Protein levels in human P12-ICHIKAWA T-cell acute lymphoblastic leukemia cells after triciribine or vehicle for 6 and 24 hours

P12-ICHIKAWA is a human T-cell acute lymphoblastic leukemia cell line. The cells were exposed to 1 µM triciribine or the DMSO vehicle, and whole-cell proteomes were collected at 6 and 24 hours. Triciribine is a purine nucleoside analog, usually described as an Akt inhibitor, although this study found no consistent suppression of Akt signalling. Adenosine kinase must phosphorylate it to the monophosphate, TCN-P, for it to act, and it then disturbs nucleotide metabolism and other processes.

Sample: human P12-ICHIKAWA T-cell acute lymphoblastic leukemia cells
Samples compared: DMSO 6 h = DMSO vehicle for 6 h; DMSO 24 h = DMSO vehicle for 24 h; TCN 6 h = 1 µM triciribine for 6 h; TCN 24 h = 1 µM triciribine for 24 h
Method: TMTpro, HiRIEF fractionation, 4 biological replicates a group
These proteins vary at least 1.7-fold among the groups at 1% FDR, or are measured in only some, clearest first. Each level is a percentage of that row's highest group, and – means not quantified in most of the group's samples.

JUN (Transcription factor Jun): DMSO 6 h = 55, DMSO 24 h = 35, TCN 6 h = 100, TCN 24 h = 42; ASNS (Asparagine synthetase [glutamine-hydrolyzing]): DMSO 6 h = 53, DMSO 24 h = 53, TCN 6 h = 68, TCN 24 h = 100; TXNIP (Thioredoxin-interacting protein): DMSO 6 h = 100, DMSO 24 h = 63, TCN 6 h = 78, TCN 24 h = 58; IGLL1 (Immunoglobulin lambda-like polypeptide 1): DMSO 6 h = 62, DMSO 24 h = 71, TCN 6 h = 57, TCN 24 h = 100; GPT2 (Alanine aminotransferase 2): DMSO 6 h = 55, DMSO 24 h = 59, TCN 6 h = 83, TCN 24 h = 100; CEBPB (CCAAT/enhancer-binding protein beta): DMSO 6 h = 53, DMSO 24 h = 57, TCN 6 h = 100, TCN 24 h = 82; ATF3 (Cyclic AMP-dependent transcription factor ATF-3): DMSO 6 h = 62, DMSO 24 h = 56, TCN 6 h = 100, TCN 24 h = 66; CD83 (CD83 antigen): DMSO 6 h = 100, DMSO 24 h = 74, TCN 6 h = 92, TCN 24 h = 57; BNIP3 (BCL2/adenovirus E1B 19 kDa protein-interacting protein 3): DMSO 6 h = 57, DMSO 24 h = 84, TCN 6 h = 61, TCN 24 h = 100; HDAC9 (Histone deacetylase 9): DMSO 6 h = 51, DMSO 24 h = 45, TCN 6 h = 100, TCN 24 h = 68.

JUN, ATF3 and CEBPB peak after 6 hours of treatment, while asparagine synthetase (ASNS) and alanine aminotransferase 2 (GPT2) are highest at 24 hours, a pattern typical of amino-acid and integrated stress signalling. TXNIP also falls over time in the vehicle-treated cells, so part of its pattern reflects time in culture.